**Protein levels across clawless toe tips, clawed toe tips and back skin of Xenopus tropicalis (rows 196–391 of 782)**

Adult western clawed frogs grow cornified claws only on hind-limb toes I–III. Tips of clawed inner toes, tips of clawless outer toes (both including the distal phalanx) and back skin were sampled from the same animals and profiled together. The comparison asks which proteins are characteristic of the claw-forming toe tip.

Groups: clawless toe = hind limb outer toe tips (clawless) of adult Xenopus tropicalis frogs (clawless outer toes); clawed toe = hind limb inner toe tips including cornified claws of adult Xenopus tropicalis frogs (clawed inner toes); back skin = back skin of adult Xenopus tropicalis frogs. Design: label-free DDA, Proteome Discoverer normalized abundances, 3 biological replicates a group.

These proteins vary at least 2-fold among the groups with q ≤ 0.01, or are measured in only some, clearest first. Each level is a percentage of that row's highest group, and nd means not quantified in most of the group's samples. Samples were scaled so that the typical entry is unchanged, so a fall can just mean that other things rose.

- ank2 – ankyrin-2 isoform X8 — clawless toe = 12, clawed toe = 9, back skin = 100
- matn4 – Matrilin 4 — clawless toe = 100, clawed toe = 16, back skin = 24
- ak1 – Adenylate kinase isoenzyme 1 — clawless toe = 37, clawed toe = 5, back skin = 100
- mett – Indolethylamine N-methyltransferase-like — clawless toe = 7, clawed toe = 8, back skin = 100
- mgst3 – Microsomal Glutathione S-transferase 3 — clawless toe = 15, clawed toe = 100, back skin = 19
- h2ax.2 – Histone H2A — clawless toe = 100, clawed toe = 12, back skin = 31
- crtap – Cartilage associated protein — clawless toe = 15, clawed toe = 27, back skin = 100
- LOC100497323 – nicotinamide N-methyltransferase — clawless toe = 17, clawed toe = 12, back skin = 100
- arhgdig – Alcohol dehydrogenase 1 — clawless toe = 100, clawed toe = 15, back skin = 19
- ctsa – Carboxypeptidase — clawless toe = 19, clawed toe = 100, back skin = 44
- cnn1 – Calponin — clawless toe = 10, clawed toe = 7, back skin = 100
- synpo2 – synaptopodin-2 — clawless toe = 14, clawed toe = 35, back skin = 100
- gsn – Gelsolin — clawless toe = 41, clawed toe = 16, back skin = 100
- tmed7 – Transmembrane p24 trafficking protein 7 — clawless toe = 12, clawed toe = 100, back skin = 63
- acta1 – Actin, alpha 1, skeletal muscle — clawless toe = 29, clawed toe = 8, back skin = 100
- srsf9 – Serine/arginine-rich-splicing factor 9 — clawless toe = 55, clawed toe = 100, back skin = 18
- sncg – Gamma-synuclein — clawless toe = 100, clawed toe = 11, back skin = 28
- ltbp4 – Latent-transforming growth factor beta-binding protein 4 — clawless toe = 35, clawed toe = 16, back skin = 100
- blmh – Bleomycin hydrolase — clawless toe = 59, clawed toe = 100, back skin = 14
- bcl2l13 – bcl-2-like protein 13 — clawless toe = 15, clawed toe = 100, back skin = 16
- ckap4 – Cytoskeleton-associated protein 4 — clawless toe = 24, clawed toe = 17, back skin = 100
- znf185 – zinc finger protein 185 isoform X10 — clawless toe = 34, clawed toe = 100, back skin = 13
- oxsr1 – non-specific serine/threonine protein kinase — clawless toe = 19, clawed toe = 27, back skin = 100
- lmf2 – Lipase maturation factor 2 — clawless toe = 11, clawed toe = 88, back skin = 100
- adh1b – Alcohol dehydrogenase 1B — clawless toe = 100, clawed toe = 72, back skin = 13
- hnrnpm – Heterogeneous nuclear ribonucleoprotein M — clawless toe = 58, clawed toe = 100, back skin = 16
- rab18 – RAB18, member RAS oncogene family — clawless toe = 49, clawed toe = 15, back skin = 100
- srprb – Signal recognition particle receptor subunit beta — clawless toe = 10, clawed toe = 21, back skin = 100
- edc4 – Enhancer of mRNA-decapping protein 4 — clawless toe = 21, clawed toe = 11, back skin = 100
- krt78.7 – Keratin 78, gene 6 — clawless toe = 100, clawed toe = 25, back skin = 6
- aebp1 – AE binding protein 1 — clawless toe = 20, clawed toe = 37, back skin = 100
- ruvbl1 – RuvB-like helicase — clawless toe = 12, clawed toe = 100, back skin = 8
- jup – Junction plakoglobin — clawless toe = 39, clawed toe = 100, back skin = 11
- dars1 – Aspartate--tRNA ligase, cytoplasmic — clawless toe = 48, clawed toe = 100, back skin = 19
- ppil1 – Peptidyl-prolyl cis-trans isomerase — clawless toe = 21, clawed toe = 100, back skin = 12
- eif3d – Eukaryotic translation initiation factor 3 subunit D — clawless toe = 15, clawed toe = 100, back skin = 28
- cnn3 – Calponin — clawless toe = 29, clawed toe = 100, back skin = 16
- upf1 – UPF1 regulator of nonsense transcripts homolog — clawless toe = 100, clawed toe = 35, back skin = 6
- tgm5 – Transglutaminase 5 — clawless toe = 9, clawed toe = 100, back skin = 21
- ilk – Integrin-linked protein kinase — clawless toe = 77, clawed toe = 17, back skin = 100
- LOC101731595 – Calpain 8 gene 5 — clawless toe = 29, clawed toe = 10, back skin = 100
- nrdc – Nardilysin convertase — clawless toe = 20, clawed toe = 26, back skin = 100
- gnmt – Glycine N-methyltransferase — clawless toe = 24, clawed toe = 21, back skin = 100
- sf3b3 – Splicing factor 3b subunit 3 — clawless toe = 28, clawed toe = 100, back skin = 20
- fap – Dipeptidyl-peptidase 4 — clawless toe = 18, clawed toe = 16, back skin = 100
- ppp3r1 – Protein phospatase 3 regulatory subunit B alpha isoform type 1 — clawless toe = 98, clawed toe = 17, back skin = 100
- rab29 – Nuclear casein kinase and cyclin-dependent kinase substrate 1 — clawless toe = 23, clawed toe = 100, back skin = 17
- XENTR_v90027194mg – Dynamin-1-like protein — clawless toe = 100, clawed toe = 21, back skin = 58
- cfl2 – Cofilin-2 — clawless toe = 33, clawed toe = 10, back skin = 100
- gmds – GDP-mannose 4,6-dehydratase — clawless toe = 100, clawed toe = 12, back skin = 30
- tubb – Tubulin beta chain — clawless toe = 95, clawed toe = 15, back skin = 100
- ipo5 – importin-5 isoform X1 — clawless toe = 21, clawed toe = 13, back skin = 100
- cnp – 2',3'-cyclic-nucleotide 3'-phosphodiesterase — clawless toe = 100, clawed toe = 100, back skin = 14
- prdx4 – Peroxiredoxin 4 — clawless toe = 30, clawed toe = 21, back skin = 100
- dbn1 – Drebrin 1 — clawless toe = 13, clawed toe = 19, back skin = 100
- nans – N-acetylneuraminate synthase — clawless toe = 16, clawed toe = 13, back skin = 100
- nucb2 – Nucleobindin 2 — clawless toe = 28, clawed toe = 16, back skin = 100
- itih3 – inter-alpha-trypsin inhibitor heavy chain H3 — clawless toe = 100, clawed toe = 19, back skin = 82
- A0A803JKS4 – Myc box-dependent-interacting protein 1 — clawless toe = 62, clawed toe = 7, back skin = 100
- LOC101732059 – Histone H2A — clawless toe = 100, clawed toe = 16, back skin = 55
- col5a1 – Collagen, type V, alpha 1 — clawless toe = 36, clawed toe = 22, back skin = 100
- bola2 – bolA family member 2 — clawless toe = 100, clawed toe = 19, back skin = 95
- sdcbp – Syndecan binding protein (Syntenin) — clawless toe = 51, clawed toe = 19, back skin = 100
- adra1d – Procollagen C-endopeptidase enhancer — clawless toe = 29, clawed toe = 13, back skin = 100
- ngfr – Nerve growth factor receptor — clawless toe = 62, clawed toe = 18, back skin = 100
- srsf2 – Serine/arginine-rich splicing factor 2 — clawless toe = 33, clawed toe = 100, back skin = 9
- cad – CAD protein — clawless toe = 33, clawed toe = 100, back skin = 16
- htatip2 – HIV-1 Tat interactive protein 2 — clawless toe = 59, clawed toe = 100, back skin = 15
- fbn1 – Fibrillin-1 — clawless toe = 100, clawed toe = 12, back skin = 65
- rtf2 – Inter-alpha-trypsin inhibitor heavy chain 2 — clawless toe = 95, clawed toe = 20, back skin = 100
- hrg – Hrg protein — clawless toe = 22, clawed toe = 100, back skin = 23
- nutf2 – Nuclear transport factor 2 — clawless toe = 96, clawed toe = 22, back skin = 100
- epyc – Dermatan sulfate proteoglycan 3 — clawless toe = 100, clawed toe = 16, back skin = 30
- vat1 – Vesicle amine transport 1 — clawless toe = 47, clawed toe = 21, back skin = 100
- fn1 – Fibronectin — clawless toe = 19, clawed toe = 100, back skin = 68
- lrpprc – Leucine-rich PPR motif-containing protein, mitochondrial — clawless toe = 37, clawed toe = 18, back skin = 100
- psmd1 – 26S proteasome non-ATPase regulatory subunit 1 — clawless toe = 23, clawed toe = 24, back skin = 100
- tmtc1 – Annexin — clawless toe = 24, clawed toe = 100, back skin = 75
- cd59 – CD59 glycoprotein — clawless toe = 19, clawed toe = 24, back skin = 100
- gpm6b – Glycoprotein M6B — clawless toe = 59, clawed toe = 12, back skin = 100
- slc3a2 – 4F2 cell-surface antigen heavy chain — clawless toe = 14, clawed toe = 100, back skin = 40
- elob – Elongin B — clawless toe = 30, clawed toe = 100, back skin = 20
- A0A6I8RJ02 – Apolipoprotein C2 — clawless toe = 95, clawed toe = 16, back skin = 100
- LOC116410828 – whey acidic protein-like — clawless toe = 100, clawed toe = 86, back skin = 14
- fbln5 – Fibulin-5 — clawless toe = 91, clawed toe = 22, back skin = 100
- rps3 – DNA-(apurinic or apyrimidinic site) lyase — clawless toe = 21, clawed toe = 100, back skin = 26
- ankle1 – Otolin 1 — clawless toe = 17, clawed toe = 100, back skin = 17
- col17a1 – collagen alpha-1(XVII) chain isoform X2 — clawless toe = 30, clawed toe = 100, back skin = 21
- glrx3 – Glutaredoxin-3 — clawless toe = 57, clawed toe = 100, back skin = 16
- LOC116407999 – protein-glutamine gamma-glutamyltransferase E-like — clawless toe = 23, clawed toe = 100, back skin = 13
- sfpq – Splicing factor proline and glutamine-rich — clawless toe = 100, clawed toe = 74, back skin = 17
- rpl34 – 60S ribosomal protein L34 — clawless toe = 14, clawed toe = 22, back skin = 100
- psmc4 – 26S proteasome regulatory subunit 6B — clawless toe = 46, clawed toe = 100, back skin = 22
- hnrnpk – Heterogeneous nuclear ribonucleoprotein K — clawless toe = 39, clawed toe = 100, back skin = 23
- LOC100488897 – ovostatin — clawless toe = 20, clawed toe = 100, back skin = 25
- rbms1 – RNA binding motif, single stranded interacting protein 1 — clawless toe = 85, clawed toe = 21, back skin = 100
- ephx2 – Epoxide hydrolase 2, cytoplasmic — clawless toe = 14, clawed toe = 41, back skin = 100
- sod2 – Superoxide dismutase — clawless toe = 37, clawed toe = 26, back skin = 100
- rpl18 – 60S ribosomal protein L18 — clawless toe = 15, clawed toe = 100, back skin = 11
- LOC116406866 – titin-like — clawless toe = 100, clawed toe = 41, back skin = 9
- gstt1 – glutathione transferase — clawless toe = 100, clawed toe = 26, back skin = 84
- LOC108648789 – Prostasin — clawless toe = 19, clawed toe = 100, back skin = 23
- snrpa – U1 small nuclear ribonucleoprotein A — clawless toe = 100, clawed toe = 65, back skin = 18
- LOC100488770 – Uncharacterized protein LOC100488770 — clawless toe = 22, clawed toe = 100, back skin = 24
- iars1 – isoleucine--tRNA ligase — clawless toe = 16, clawed toe = 100, back skin = 39
- A0A6I8PVP6 – TGc domain-containing protein — clawless toe = 9, clawed toe = 47, back skin = 100
- rheb – GTP-binding protein Rheb — clawless toe = 39, clawed toe = 22, back skin = 100
- vcan – Versican — clawless toe = 100, clawed toe = 19, back skin = 45
- htra1 – Serine protease HTRA1 — clawless toe = 12, clawed toe = 15, back skin = 100
- csdc2 – Csdc2 protein — clawless toe = 51, clawed toe = 22, back skin = 100
- XENTR_v90025855mg – Alpha-2-macroglobulin-like — clawless toe = 10, clawed toe = 22, back skin = 100
- impdh1 – Inosine-5'-monophosphate dehydrogenase — clawless toe = 34, clawed toe = 19, back skin = 100
- XB5894820 – LOC100135146 protein — clawless toe = 100, clawed toe = 14, back skin = 78
- gna13 – Guanine nucleotide binding protein (G protein), alpha 13 — clawless toe = 26, clawed toe = 18, back skin = 100
- fahd2a – Fumarylacetoacetate hydrolase domain containing 2A — clawless toe = 100, clawed toe = 16, back skin = 49
- n4bp2l2 – Pyruvate dehydrogenase E1 component subunit alpha — clawless toe = 71, clawed toe = 100, back skin = 19
- rplp1 – 60S acidic ribosomal protein P1 — clawless toe = 79, clawed toe = 21, back skin = 100
- tpm1 – tropomyosin alpha-1 chain isoform X5 — clawless toe = 43, clawed toe = 100, back skin = 21
- acadl – Long-chain specific acyl-CoA dehydrogenase, mitochondrial — clawless toe = 72, clawed toe = 100, back skin = 22
- rps6ka1 – non-specific serine/threonine protein kinase — clawless toe = 14, clawed toe = 100, back skin = 24
- bcat2 – Branched-chain-amino-acid aminotransferase — clawless toe = 100, clawed toe = 21, back skin = 72
- dync1i2 – cytoplasmic dynein 1 intermediate chain 2 isoform X2 — clawless toe = 23, clawed toe = 100, back skin = 20
- tbca – Tubulin-specific chaperone A — clawless toe = 17, clawed toe = 100, back skin = 14
- cndp2 – CNDP dipeptidase 2 (Metallopeptidase M20 family) — clawless toe = 34, clawed toe = 24, back skin = 100
- wdr26 – WD repeat-containing protein 26 — clawless toe = 24, clawed toe = 100, back skin = 12
- sptb – Spectrin beta chain — clawless toe = 19, clawed toe = 100, back skin = 12
- A0A803K1I2 – PCI domain-containing protein — clawless toe = 24, clawed toe = 100, back skin = 27
- nop56 – NOP56 ribonucleoprotein — clawless toe = 26, clawed toe = 100, back skin = 27
- pafah1b1 – Lissencephaly-1 homolog — clawless toe = 48, clawed toe = 100, back skin = 25
- clic1 – Chloride intracellular channel protein — clawless toe = 37, clawed toe = 23, back skin = 100
- ddx5 – Probable ATP-dependent RNA helicase DDX5 — clawless toe = 73, clawed toe = 100, back skin = 22
- diaph1 – protein diaphanous homolog 1 isoform X3 — clawless toe = 100, clawed toe = 21, back skin = 61
- prxl2b – Prostamide/prostaglandin F synthase — clawless toe = 100, clawed toe = 18, back skin = 72
- eml4 – Echinoderm microtubule-associated protein-like 4 — clawless toe = 17, clawed toe = 100, back skin = 71
- ptma – Prothymosin alpha — clawless toe = 18, clawed toe = 100, back skin = 18
- etfdh – Electron transfer flavoprotein-ubiquinone oxidoreductase — clawless toe = 35, clawed toe = 100, back skin = 17
- pycr1 – Pyrroline-5-carboxylate reductase — clawless toe = 28, clawed toe = 16, back skin = 100
- gnai2 – Guanine nucleotide-binding protein (G protein), alpha-inhibiting activity polypeptide 2 — clawless toe = 38, clawed toe = 22, back skin = 100
- scfd1 – Sec1 family domain-containing 1 — clawless toe = 66, clawed toe = 22, back skin = 100
- atp6v1h – V-type proton ATPase subunit H — clawless toe = 58, clawed toe = 20, back skin = 100
- LOC101734287 – Uncharacterized LOC101734287 — clawless toe = 93, clawed toe = 19, back skin = 100
- ehd1 – EH domain-containing protein 1 — clawless toe = 67, clawed toe = 17, back skin = 100
- ctbp1 – C-terminal binding protein 1 — clawless toe = 53, clawed toe = 100, back skin = 19
- lgals1.1 – Galectin — clawless toe = 59, clawed toe = 21, back skin = 100
- ilf3 – Interleukin enhancer-binding factor 3 — clawless toe = 60, clawed toe = 100, back skin = 27
- slc44a2 – Choline transporter-like protein — clawless toe = 33, clawed toe = 100, back skin = 19
- psma5 – Proteasome subunit alpha type — clawless toe = 51, clawed toe = 100, back skin = 21
- eml1 – Echinoderm microtubule-associated protein-like 1 — clawless toe = 24, clawed toe = 100, back skin = 42
- pfkp – ATP-dependent 6-phosphofructokinase — clawless toe = 27, clawed toe = 100, back skin = 25
- mfap2 – Microfibril associated protein 2 — clawless toe = 100, clawed toe = 16, back skin = 37
- gmfb – Glia maturation factor — clawless toe = 85, clawed toe = 21, back skin = 100
- samm50 – Sorting and assembly machinery component 50 homolog — clawless toe = 100, clawed toe = 39, back skin = 12
- CLIC3 – CLIC3 protein — clawless toe = 50, clawed toe = 100, back skin = 18
- myof.1 – Myoferlin, gene 1 — clawless toe = 28, clawed toe = 100, back skin = 22
- LOC101732696 – xenoxin-1 isoform X1 — clawless toe = 19, clawed toe = 85, back skin = 100
- ap1m2 – AP-1 complex subunit mu-2 — clawless toe = 40, clawed toe = 100, back skin = 14
- ank1 – ankyrin-1 isoform X3 — clawless toe = 11, clawed toe = 29, back skin = 100
- cavin1 – MGC89141 protein — clawless toe = 80, clawed toe = 27, back skin = 100
- LOC101732876 – Histone H1B-like — clawless toe = 29, clawed toe = 100, back skin = 16
- mhc1-uaa – MHC class I antigen — clawless toe = 15, clawed toe = 100, back skin = 59
- flii – FLII actin remodeling protein — clawless toe = 31, clawed toe = 100, back skin = 23
- hnrnpdl – Heterogeneous nuclear ribonucleoprotein D-like — clawless toe = 100, clawed toe = 68, back skin = 20
- prps1 – ribose-phosphate diphosphokinase — clawless toe = 100, clawed toe = 22, back skin = 89
- rps21 – Small ribosomal subunit protein eS21 — clawless toe = 48, clawed toe = 100, back skin = 23
- khdrbs1 – KH domain-containing, RNA-binding, signal transduction-associated protein 1 isoform X2 — clawless toe = 100, clawed toe = 19, back skin = 40
- pnp – Purine nucleoside phosphorylase — clawless toe = 29, clawed toe = 29, back skin = 100
- vps29 – Vacuolar protein sorting-associated protein 29 — clawless toe = 100, clawed toe = 36, back skin = 18
- arl1 – ADP ribosylation factor-like GTPase 1 — clawless toe = 25, clawed toe = 45, back skin = 100
- mpdu1 – Mannose-P-dolichol utilization defect 1 protein homolog — clawless toe = 23, clawed toe = 94, back skin = 100
- eps8l2 – EPS8-like 2 — clawless toe = 69, clawed toe = 100, back skin = 17
- pld3 – 5'-3' exonuclease PLD3 — clawless toe = 17, clawed toe = 100, back skin = 25
- srpx – Sushi repeat containing protein X-linked — clawless toe = 39, clawed toe = 21, back skin = 100
- ran – GTP-binding nuclear protein Ran — clawless toe = 39, clawed toe = 100, back skin = 28
- vapb – VAMP (vesicle-associated membrane protein)-associated protein B and C — clawless toe = 100, clawed toe = 26, back skin = 77
- kif5b – Kinesin-like protein — clawless toe = 81, clawed toe = 100, back skin = 22
- sypl1 – Synaptophysin-like 1 — clawless toe = 24, clawed toe = 29, back skin = 100
- macroh2a1 – Core histone macro-H2A — clawless toe = 42, clawed toe = 18, back skin = 100
- ddb1 – DNA damage-binding protein 1 — clawless toe = 25, clawed toe = 34, back skin = 100
- strap – Serine/threonine kinase receptor-associated protein — clawless toe = 27, clawed toe = 100, back skin = 31
- LOC116412419 – Urokinase plasminogen activator surface receptor — clawless toe = 100, clawed toe = 16, back skin = 72
- lrp1 – LDL receptor-related protein 1 — clawless toe = 53, clawed toe = 28, back skin = 100
- myh9 – myosin-9 isoform X1 — clawless toe = 19, clawed toe = 34, back skin = 100
- nid1 – Nidogen 1 — clawless toe = 90, clawed toe = 26, back skin = 100
- cd63 – Tetraspanin — clawless toe = 28, clawed toe = 26, back skin = 100
- slc25a5 – ADP/ATP translocase — clawless toe = 32, clawed toe = 100, back skin = 78
- lgalsl – Galectin-related protein — clawless toe = 43, clawed toe = 100, back skin = 19
- phb1 – Prohibitin — clawless toe = 36, clawed toe = 100, back skin = 29
- uba5 – Ubiquitin-like modifier-activating enzyme 5 — clawless toe = 23, clawed toe = 35, back skin = 100
- lars1 – leucine--tRNA ligase — clawless toe = 29, clawed toe = 100, back skin = 40
- mtx2 – Metaxin 2 — clawless toe = 18, clawed toe = 24, back skin = 100
- ctsl – Cathepsin L — clawless toe = 100, clawed toe = 16, back skin = 46
- gale – UDP-glucose 4-epimerase — clawless toe = 100, clawed toe = 26, back skin = 33
- me1 – Malic enzyme — clawless toe = 53, clawed toe = 100, back skin = 24
- gzmh – Granzyme H — clawless toe = 100, clawed toe = 26, back skin = 57
- lrg1 – Leucine-rich alpha-2-glycoprotein 1 — clawless toe = 100, clawed toe = 21, back skin = 83
- alad – Delta-aminolevulinic acid dehydratase — clawless toe = 82, clawed toe = 100, back skin = 21